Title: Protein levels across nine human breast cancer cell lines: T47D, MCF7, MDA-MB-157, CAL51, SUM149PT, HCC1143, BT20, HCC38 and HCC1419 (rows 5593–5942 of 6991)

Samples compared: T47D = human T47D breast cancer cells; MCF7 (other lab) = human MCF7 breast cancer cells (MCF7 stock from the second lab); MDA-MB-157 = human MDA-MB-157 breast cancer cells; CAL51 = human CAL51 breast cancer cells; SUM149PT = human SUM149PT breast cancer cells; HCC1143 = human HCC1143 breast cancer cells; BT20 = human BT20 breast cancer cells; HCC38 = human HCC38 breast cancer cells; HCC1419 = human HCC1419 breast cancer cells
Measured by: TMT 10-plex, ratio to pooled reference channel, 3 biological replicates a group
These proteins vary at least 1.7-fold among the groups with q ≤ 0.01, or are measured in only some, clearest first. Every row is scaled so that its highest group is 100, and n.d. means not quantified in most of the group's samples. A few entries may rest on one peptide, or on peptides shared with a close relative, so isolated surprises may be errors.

gene,accession,T47D,MCF7 (other lab),MDA-MB-157,CAL51,SUM149PT,HCC1143,BT20,HCC38,HCC1419
EIF4EBP2,Q13542,98,100,66,86,55,60,53,45,73
MOSPD2,Q8NHP6,56,63,100,57,82,73,60,61,57
TMCC1,O94876,72,100,48,54,49,75,90,76,97
MACROH2A1,O75367,100,90,68,68,79,57,72,70,89
METTL9,Q9H1A3,55,77,51,58,52,43,56,100,70
SMAP1,Q8IYB5,86,81,55,64,59,82,63,100,99
ATG9A,Q7Z3C6,53,66,100,70,60,63,54,72,60
DHX58,Q96C10,100,44,53,45,54,52,62,98,83
RNF214,Q8ND24,93,58,73,100,72,70,73,75,57
DSN1,Q9H410,100,61,72,56,67,81,68,63,65
NDUFA2,O43678,76,86,76,80,69,60,52,53,100
PRPF38B,Q5VTL8,55,75,62,88,100,69,87,86,70
GPATCH2,Q9NW75,66,100,82,69,67,55,54,67,65
MOB2,Q70IA6,78,56,90,65,100,83,86,63,98
NAT10,Q9H0A0,80,67,57,81,100,68,83,70,60
SP3,Q02447,48,55,62,92,84,95,100,60,56
RNPEPL1,Q9HAU8,39,45,29,42,40,52,100,49,55
VPS16,Q9H269,100,73,80,70,55,68,73,72,77
S1PR3,Q99500,30,65,100,29,67,40,55,38,60
CCDC59,Q9P031,73,100,71,85,78,62,56,73,49
HMCN1,Q96RW7,49,83,100,50,38,45,49,80,50
FBXO22,Q8NEZ5,99,100,48,86,70,58,60,67,65
SLC9A7,Q96T83,64,78,62,44,100,69,66,71,69
SLC25A3,Q00325,100,85,83,80,100,67,57,80,84
NEK1,Q96PY6,69,57,100,82,63,71,98,85,88
NBN,O60934,100,68,57,86,74,73,81,100,82
PEX12,O00623,100,51,81,70,52,66,57,49,88
FIBP,O43427,100,74,64,72,74,73,55,73,74
WDR4,P57081,57,83,64,91,70,100,85,72,62
ENTPD2,Q9Y5L3,100,63,38,40,41,70,52,45,85
DYNC2I2,Q96EX3,100,74,61,84,54,58,58,53,55
EPC2,Q52LR7,54,92,76,89,100,65,87,59,60
WDR3,Q9UNX4,64,69,73,98,73,68,84,100,57
RAF1,P04049,96,85,100,70,56,74,90,97,65
IFNAR1,P17181,64,58,100,61,49,55,67,55,59
BLTP3B,A0JNW5,74,58,65,60,58,61,59,71,100
BTG1,P62324,88,70,53,38,100,83,57,54,69
GPR39,O43194,58,41,51,42,40,100,92,92,60
PCTP,Q9UKL6,69,82,75,57,50,100,53,72,60
H2BC26,Q8N257,96,66,53,62,67,100,72,54,69
ANXA11,P50995,74,69,61,100,74,94,68,93,56
CCDC47,Q96A33,73,100,73,61,58,58,64,82,64
RCL1,Q9Y2P8,76,76,77,88,66,67,75,100,52
ABCB8,Q9NUT2,62,76,57,72,43,79,92,57,100
SLC25A13,Q9UJS0,69,72,85,100,79,58,55,59,61
PDE1C,Q14123,29,20,17,25,36,36,30,100,25
SUMF2,Q8NBJ7,100,55,94,59,67,91,88,58,54
NCL,P19338,57,73,75,72,69,67,80,100,56
BIN3,Q9NQY0,59,75,67,70,82,67,53,57,100
METTL21A,Q8WXB1,68,74,47,97,66,76,100,63,76
FARS2,O95363,98,82,84,82,73,56,76,78,100
OGFOD2,Q6N063,82,65,71,51,45,100,54,90,79
SFT2D3,Q587I9,58,79,55,48,54,42,100,67,80
UBTF,P17480,80,100,67,85,61,73,65,76,57
AIP,O00170,76,78,83,57,100,75,59,72,92
OTUD4,Q01804,57,71,74,90,79,82,100,96,83
NUDT9,Q9BW91,78,70,62,100,55,63,68,90,75
SLC38A7,Q9NVC3,58,42,75,50,100,58,71,67,83
SMYD3,Q9H7B4,63,71,100,73,55,76,74,64,62
UTP14A,Q9BVJ6,57,70,75,100,71,64,83,69,58
PARP10,Q53GL7,81,53,100,46,55,47,51,49,73
MAN2A2,P49641,86,100,63,80,71,97,91,50,83
SUCLG1,P53597,84,81,57,70,62,64,71,70,100
SCAI,Q8N9R8,94,75,63,65,80,70,58,57,100
BRPF3,Q9ULD4,68,100,89,94,64,67,69,55,86
NXPE3,Q969Y0,26,39,51,48,39,100,55,49,42
CAMLG,P49069,100,98,74,65,55,59,69,60,99
MGAT4B,Q9UQ53,51,65,75,64,75,88,100,74,53
CEP76,Q8TAP6,49,57,66,60,100,65,65,72,57
PDPR,Q8NCN5,70,65,78,52,75,57,100,77,60
RREB1,Q92766,78,93,57,83,83,75,90,66,100
QTRT1,Q9BXR0,62,71,59,100,54,67,85,65,79
EPB41,P11171,90,78,100,97,80,60,54,62,66
TM9SF4,Q92544,92,75,72,65,57,70,73,69,100
IER2,Q9BTL4,42,90,43,64,100,75,82,86,88
AMBRA1,Q9C0C7,80,76,67,77,96,60,53,100,62
CEP83,Q9Y592,65,77,66,100,66,95,77,75,54
ENDOV,Q8N8Q3,79,56,100,30,32,43,40,42,74
SLC9A6,Q92581,46,76,61,62,71,94,100,84,59
KDM3B,Q7LBC6,77,83,56,100,69,65,67,67,67
KRIT1,O00522,56,80,100,72,64,70,54,55,73
TRMT61A,Q96FX7,72,56,63,65,83,69,74,100,50
ANKRD11,Q6UB99,74,91,57,100,96,86,79,77,56
PPP1R12A,O14974,78,100,83,99,72,83,57,92,77
MMADHC,Q9H3L0,66,66,69,53,56,73,87,100,52
TMX2,Q9Y320,96,58,57,77,100,56,68,82,68
SRP9,P49458,92,85,94,100,91,72,88,58,67
DGKZ,Q13574,98,89,60,52,69,79,61,81,100
IFT22,Q9H7X7,100,85,97,98,50,50,64,61,92
PTOV1,Q86YD1,72,84,55,76,38,72,43,46,100
ICE2,Q659A1,81,71,90,99,53,100,86,85,62
PGD,P52209,79,100,96,97,80,57,73,81,74
CTBP2,P56545,62,63,58,65,58,62,53,100,68
PRKCZ,Q05513,76,100,88,63,56,68,80,89,99
WDR77,Q9BQA1,55,80,79,100,81,76,90,78,66
ENDOG,Q14249,75,86,70,79,100,56,85,50,51
KMT5B,Q4FZB7,70,81,52,81,57,58,50,58,100
EFR3A,Q14156,67,57,100,66,57,94,82,66,59
MPZL1,O95297,53,45,84,80,100,63,78,89,62
C1orf50,Q9BV19,74,79,99,70,54,68,60,100,74
RBFA,Q8N0V3,76,98,69,100,50,88,60,89,67
EML3,Q32P44,100,82,69,63,63,56,61,58,75
MAP3K8,P41279,37,62,31,84,77,63,88,56,100
WARS1,P23381,83,69,87,57,64,85,69,100,74
DIP2A,Q14689,66,77,69,72,60,94,100,56,89
CISD2,Q8N5K1,56,100,79,72,82,68,70,82,84
MINDY3,Q9H8M7,72,57,83,56,57,63,99,100,78
XPO6,Q96QU8,90,88,100,90,72,70,86,92,56
NDUFB8,O95169,63,79,68,83,75,69,50,55,100
ZNF526,Q8TF50,40,67,38,81,55,88,100,53,51
EED,O75530,81,77,65,93,87,73,93,100,52
API5,Q9BZZ5,66,62,64,74,100,57,67,59,70
MVB12B,Q9H7P6,54,73,53,99,57,80,62,44,100
NOC2L,Q9Y3T9,85,72,79,100,76,72,70,68,56
LMAN2L,Q9H0V9,57,59,79,79,49,62,75,100,70
PLCD3,Q8N3E9,100,62,66,73,58,81,98,63,58
BLOC1S4,Q9NUP1,100,74,68,59,80,50,81,76,79
TNK1,Q13470,100,83,58,54,73,71,84,63,76
CDK16,Q00536,91,71,100,82,90,96,92,57,65
ZBED6,P86452,86,100,88,49,42,76,37,37,44
TMEM17,Q86X19,47,33,100,86,98,42,66,46,43
CCDC50,Q8IVM0,79,55,93,89,91,97,97,100,52
BYSL,Q13895,57,63,69,100,67,65,82,64,59
GAS8,O95995,96,96,44,76,55,69,89,100,55
RRN3,Q9NYV6,83,82,76,66,77,53,91,100,66
SLC44A1,Q8WWI5,84,82,50,56,100,95,90,90,84
TAF5,Q15542,70,100,86,100,92,75,68,57,78
ZNF773,Q6PK81,46,70,34,41,53,100,35,46,36
PIAS2,O75928,68,46,72,86,77,80,55,100,55
RIMOC1,A6NDU8,85,59,100,65,57,63,77,62,81
UPRT,Q96BW1,66,65,53,47,60,78,43,77,100
TMEM154,Q6P9G4,48,65,52,31,100,98,68,65,49
GLMP,Q8WWB7,100,31,78,72,79,76,59,79,94
VTI1B,Q9UEU0,78,100,67,65,56,56,53,60,87
CHMP4A,Q9BY43,46,100,42,63,43,76,44,54,55
TMEM11,P17152,74,77,83,65,62,67,74,52,100
TMEM30B,Q3MIR4,69,100,39,42,71,81,87,72,93
NHSL3,Q9P206,88,77,58,57,68,77,72,74,100
TEAD4,Q15561,77,40,39,100,66,54,54,53,37
CYP4X1,Q8N118,100,37,55,39,46,65,37,60,50
CCDC106,Q9BWC9,97,85,100,45,36,59,35,54,100
RWDD3,Q9Y3V2,32,58,80,91,85,70,49,100,76
MDM1,Q8TC05,61,76,45,77,52,100,50,53,59
PGM5,Q15124,46,67,37,44,41,44,100,51,50
YIPF2,Q9BWQ6,40,53,37,32,42,45,45,56,100
RETREG3,Q86VR2,100,72,73,59,72,52,69,87,86
FAM120A,Q9NZB2,69,81,68,57,73,80,93,100,79
PLSCR3,Q9NRY6,57,47,73,40,63,62,100,53,51
DNA2,P51530,54,56,51,100,66,53,46,55,39
POGK,Q9P215,80,100,48,90,80,76,92,75,63
TMX4,Q9H1E5,68,100,64,66,50,56,54,97,41
FAM110B,Q8TC76,58,43,100,35,55,38,32,65,55
USP46,P62068,70,77,68,95,52,76,70,57,100
SLC7A5,Q01650,100,61,54,78,79,79,66,74,53
LIPE,Q05469,48,52,58,74,53,100,100,74,63
IFT57,Q9NWB7,100,68,80,98,50,60,56,61,63
SUV39H1,ENSG00000268740,69,63,87,100,76,56,63,47,50
ZNF518A,ENSG00000261900,71,97,55,100,67,79,72,64,81
EXOSC9,Q06265,80,71,69,100,92,66,73,80,54
SH3BP5L,Q7L8J4,80,54,100,61,81,91,95,82,60
PI4KB,Q9UBF8,85,100,78,66,57,64,72,78,70
ANAPC11,Q9NYG5,43,66,64,100,85,61,60,41,54
RIPOR2,Q9Y4F9,26,28,32,100,24,37,24,28,45
PIK3IP1,Q96FE7,32,49,24,41,46,67,27,28,100
ZC3H8,Q8N5P1,56,87,77,65,100,97,85,80,58
MED13,Q9UHV7,57,100,69,58,82,54,62,61,52
ZSWIM7,Q19AV6,73,75,61,100,61,63,57,40,95
TADA3,O75528,62,84,100,88,65,87,69,67,54
ATP6V0D1,P61421,100,84,71,64,76,57,74,74,88
DIPK2A,Q8NDZ4,100,84,72,73,90,54,68,61,65
HSPA4,P34932,92,74,91,91,74,57,89,100,81
FBXL20,Q96IG2,100,47,92,57,83,63,73,77,67
GBA1,P04062,100,72,68,57,82,70,78,89,84
TMEM64,Q6YI46,30,100,27,27,34,29,24,39,35
COL16A1,Q07092,30,35,38,27,68,47,35,100,35
ASF1A,Q9Y294,55,100,56,96,88,69,86,64,74
MID2,Q9UJV3,59,100,46,48,45,64,91,58,94
CRTC1,Q6UUV9,55,99,100,51,44,83,89,68,91
PAPOLG,Q9BWT3,54,75,82,93,100,78,85,90,53
SRA1,Q9HD15,100,64,88,62,69,66,58,75,50
ADAT2,Q7Z6V5,92,54,69,100,69,66,47,74,44
NEIL3,Q8TAT5,59,67,66,97,100,67,93,99,38
LRP12,Q9Y561,44,44,70,55,100,77,65,75,66
ZNF180,Q9UJW8,27,56,30,61,37,61,71,45,100
INTS6L,Q5JSJ4,64,100,39,71,77,91,94,91,47
TOR2A,ENSG00000160404,100,78,54,58,44,61,34,42,76
CSF1,P09603,40,36,85,100,56,41,32,97,35
DEGS1,O15121,69,47,100,58,95,64,82,85,80
WRAP73,Q9P2S5,67,53,70,100,67,100,67,74,58
ZNF776,Q68DI1,58,85,48,100,64,82,53,68,98
ZFYVE19,Q96K21,100,68,58,56,71,60,63,64,80
EEF1AKMT2,Q5JPI9,47,71,45,74,63,79,46,100,63
GORASP1,Q9BQQ3,64,53,44,44,45,57,60,45,100
RNF169,Q8NCN4,100,97,67,92,100,71,75,71,57
CHCHD4,Q8N4Q1,100,77,79,74,72,61,55,61,86
DFFA,O00273,55,64,100,73,76,64,90,65,69
POGZ,Q7Z3K3,69,100,67,76,60,73,65,65,57
ZNF362,Q5T0B9,43,100,73,85,71,64,60,56,50
MSANTD4,Q8NCY6,97,50,62,99,88,81,100,82,61
MBTPS1,Q14703,100,83,51,55,77,70,74,60,77
LARGE2,Q8N3Y3,100,47,59,40,67,58,40,42,57
TMEM38B,Q9NVV0,100,81,53,59,71,64,87,81,52
MIEF2,Q96C03,100,57,57,52,55,52,76,66,99
PIGB,Q92521,55,80,58,66,46,100,73,65,36
STK24,Q9Y6E0,100,57,92,78,79,79,71,89,87
TTPAL,Q9BTX7,48,48,58,45,41,58,88,100,48
ZNF48,Q96MX3,62,93,53,93,62,100,57,61,75
NEU3,Q9UQ49,100,50,56,49,52,74,53,85,58
KIDINS220,Q9ULH0,64,70,57,100,68,65,76,72,78
TSC22D1,Q15714,46,84,60,74,54,69,100,75,61
CMTM6,Q9NX76,37,43,63,47,51,100,62,87,52
RWDD1,Q9H446,72,70,88,56,55,52,100,60,78
PTRH1,Q86Y79,100,72,43,37,77,75,35,55,53
DDRGK1,Q96HY6,92,76,76,54,70,66,58,65,100
DNAJB1,P25685,56,71,77,69,70,66,72,74,100
POLR2I,P36954,68,86,81,100,65,69,67,62,55
VPS18,Q9P253,100,71,77,66,58,65,76,63,80
VPS37B,Q9H9H4,71,54,84,64,70,88,100,68,87
DNAJC17,Q9NVM6,73,69,100,77,74,59,64,55,49
DCUN1D3,Q8IWE4,50,65,63,59,94,68,100,86,86
AP3B2,Q13367,39,49,64,37,73,74,100,81,63
GOLPH3L,Q9H4A5,79,100,55,63,60,73,67,62,81
ISCU,Q9H1K1,100,93,84,84,58,87,75,79,100
G3BP1,Q13283,95,71,81,84,100,82,71,85,57
DNTTIP1,Q9H147,62,100,76,56,76,78,69,70,80
HGSNAT,Q68CP4,96,49,98,57,100,67,56,75,99
WASF3,Q9UPY6,35,47,41,56,54,46,100,52,89
PDK1,Q15118,77,72,82,79,100,53,91,76,77
NDUFA6,P56556,84,67,73,87,70,67,52,70,100
HIVEP2,P31629,65,56,82,53,100,99,83,73,71
VMA21,Q3ZAQ7,54,80,57,82,93,67,100,100,73
AHDC1,Q5TGY3,60,75,100,68,76,84,63,54,56
RTN4IP1,Q8WWV3,94,70,65,73,68,54,100,65,92
COA3,Q9Y2R0,100,55,51,55,65,47,55,57,64
RNF220,Q5VTB9,57,67,69,100,93,62,58,74,54
PCBP4,P57723,85,46,100,59,71,67,79,55,64
KDM2A,Q9Y2K7,80,100,56,71,77,60,68,72,90
TPCN1,Q9ULQ1,50,81,83,72,100,68,64,93,95
NFATC3,Q12968,66,81,68,91,93,56,100,74,58
TMEM109,Q9BVC6,93,75,74,81,86,100,65,89,55
AASDH,Q4L235,67,50,44,68,49,80,66,63,100
NT5DC2,Q9H857,82,87,75,100,95,75,48,58,70
CTCF,P49711,68,100,56,91,85,82,95,65,81
SMIM12,Q96EX1,71,71,74,74,100,80,92,61,55
ING5,Q8WYH8,52,100,61,99,57,73,88,71,69
RNF2,Q99496,74,64,91,100,72,57,83,69,54
IFTAP,Q86VG3,100,46,46,50,48,56,38,56,45
DDX11,Q96FC9,90,69,51,100,85,76,77,89,63
RWDD4,Q6NW29,65,57,70,71,64,56,59,100,68
ST6GALNAC4,Q9H4F1,39,43,45,48,100,83,38,68,42
LTO1,Q8WV07,100,60,77,76,52,75,60,60,60
NCAPH2,Q6IBW4,63,64,69,92,82,100,74,76,49
MT-ND1,P03886,87,50,62,59,70,62,43,51,100
HROB,Q8N3J3,60,61,64,71,79,100,67,80,43
UEVLD,Q8IX04,85,65,60,63,78,54,100,76,75
COX11,Q9Y6N1,70,100,66,69,45,64,49,51,63
MLF2,Q15773,53,74,70,89,80,84,88,80,100
FBXO46,Q6PJ61,49,62,55,82,53,100,89,85,66
HSF1,Q00613,82,80,86,57,66,72,65,56,100
SAPCD2,Q86UD0,57,100,52,65,57,57,84,58,60
TMEM177,Q53S58,100,87,59,65,46,95,80,57,80
ARVCF,O00192,73,91,54,73,70,93,61,80,100
SPRYD7,Q5W111,89,72,61,57,66,68,79,77,100
PSEN2,P49810,100,48,71,69,52,42,75,60,54
PIGK,Q92643,79,72,73,62,57,74,77,75,100
LBH,Q53QV2,47,35,100,44,50,73,49,54,39
ZFP1,Q6P2D0,82,100,53,89,69,91,77,69,41
CZIB,Q9NWV4,77,80,100,76,72,87,68,57,77
MEMO1,Q9Y316,62,65,83,64,58,74,100,75,71
RYK,P34925,57,45,86,61,65,100,48,91,49
AGFG2,O95081,68,97,91,52,59,56,100,82,87
TNRC18,O15417,100,89,79,77,61,63,74,55,78
AP4S1,Q9Y587,58,100,58,63,53,57,61,78,53
TAF13,Q15543,51,95,73,76,60,47,71,48,100
CXCL5,P42830,36,33,30,27,100,42,27,40,42
ARHGAP17,Q68EM7,65,67,89,75,80,57,82,77,100
SOCS6,O14544,54,52,52,57,73,90,65,100,69
POLE3,Q9NRF9,69,100,61,71,72,84,69,68,58
TJAP1,Q5JTD0,77,53,90,64,75,100,74,72,66
WASF2,Q9Y6W5,67,68,64,57,73,100,80,78,71
ABHD2,P08910,36,100,54,54,77,39,82,72,68
METAP1,P53582,57,79,62,97,71,75,59,100,65
UQCC4,Q4G0I0,84,49,59,62,51,46,50,44,100
RAB9B,Q9NP90,52,100,40,80,54,51,66,76,54
SLCO3A1,Q9UIG8,44,58,55,53,100,70,45,70,47
RUNX2,Q13950,52,57,81,48,72,100,68,73,52
ZMIZ1,Q9ULJ6,100,70,56,47,50,55,55,48,72
ANTKMT,Q9BQD7,88,100,48,74,74,55,51,90,87
MATN3,O15232,100,45,73,90,45,53,48,50,54
TOB2,Q14106,37,83,47,76,47,100,48,55,60
PGGT1B,P53609,100,47,75,69,49,50,73,87,90
ACAP3,Q96P50,63,54,78,39,46,56,47,49,100
FAM13B,Q9NYF5,60,56,68,72,53,40,100,84,62
B3GAT3,O94766,89,89,91,71,58,49,54,62,100
HIF1AN,Q9NWT6,100,60,74,68,52,60,52,74,84
TMEM201,Q5SNT2,54,62,100,80,87,54,68,61,58
MSH2,P43246,72,79,82,100,84,81,81,87,57
HEXIM2,Q96MH2,70,45,56,60,65,100,43,52,68
GJA1,P17302,33,39,100,41,36,38,36,38,42
GOLGA7,Q7Z5G4,92,55,81,70,94,76,78,100,70
RAB15,P59190,66,88,59,73,43,56,61,49,100
RGL3,Q3MIN7,100,37,43,50,37,58,62,42,55
TMUB2,Q71RG4,55,55,81,50,100,86,58,76,48
ZCRB1,Q8TBF4,100,67,59,72,84,74,57,47,64
POMT1,Q9Y6A1,66,100,72,59,55,66,43,56,57
BRF1,Q92994,61,84,68,62,52,100,50,61,53
PAIP2,Q9BPZ3,100,76,98,75,57,54,50,72,72
MT-ND5,P03915,62,87,65,92,100,80,51,58,92
CTSL,P07711,47,66,100,58,72,63,62,61,44
GSK3A,P49840,65,81,49,70,61,74,58,49,100
POLR2H,P52434,100,62,62,64,55,61,59,62,64
DUS2,Q9NX74,90,66,55,62,100,69,76,82,59
KATNA1,O75449,57,61,66,81,100,79,77,59,62
NDUFB3,O43676,65,100,66,92,73,72,55,57,100
ABLIM2,Q6H8Q1,20,100,24,30,48,93,24,24,24
UTP25,Q68CQ4,71,57,78,92,100,80,81,73,65
EEPD1,Q7L9B9,56,57,80,65,48,100,60,68,64
SYS1,Q8N2H4,81,68,67,59,53,50,60,58,100
KIF3C,O14782,44,55,100,42,63,63,69,38,54
YIPF5,Q969M3,100,63,77,52,65,77,65,84,90
RIC8B,Q9NVN3,60,60,66,100,64,57,49,55,54
SGMS2,Q8NHU3,86,53,100,72,70,72,80,80,91
GTPBP2,Q9BX10,68,58,64,68,75,100,72,48,61
MCU,Q8NE86,57,74,72,90,68,95,82,74,100
TMEM9B,Q9NQ34,64,54,59,58,75,83,88,74,100
RGS19,P49795,50,91,100,49,91,63,74,76,95
SPG21,Q9NZD8,100,86,62,60,57,80,77,57,53
MELK,Q14680,67,63,77,83,76,96,100,73,52
STBD1,O95210,57,73,77,62,100,77,69,82,98
DCAF16,Q9NXF7,84,71,70,98,91,68,91,100,54
TTLL5,Q6EMB2,100,91,56,57,57,58,58,73,55
RNF141,Q8WVD5,74,58,58,66,44,67,76,50,100
NDUFAF4,Q9P032,93,62,81,100,100,55,76,58,61
RUSC1,Q9BVN2,74,52,55,48,62,100,43,54,55
SMAD5,Q99717,91,69,86,100,71,45,54,67,49
SNX24,Q9Y343,70,100,46,73,73,72,90,69,55
SNX29,Q8TEQ0,79,78,67,68,52,69,67,91,100
SPAG5,Q96R06,75,57,71,100,91,69,87,86,67
MAST2,Q6P0Q8,65,55,52,55,82,51,61,71,100
WDR81,Q562E7,74,58,83,65,91,85,100,58,63
AGPAT4,Q9NRZ5,41,42,100,87,70,65,38,56,52
GHITM,Q9H3K2,100,63,58,65,78,56,55,77,84
TBC1D12,O60347,100,67,58,88,51,74,58,66,91
CSNK1D,P48730,71,84,62,71,76,72,59,52,100
SLC39A1,Q9NY26,49,49,59,67,100,86,61,56,88
TSPAN3,O60637,61,42,62,100,96,60,54,57,45
SLC25A32,Q9H2D1,62,59,58,52,69,72,67,73,100
SYNE4,Q8N205,100,56,35,34,43,45,57,46,92
PASK,Q96RG2,46,86,45,100,59,78,70,81,71
FMC1,Q96HJ9,55,95,59,70,53,50,55,41,100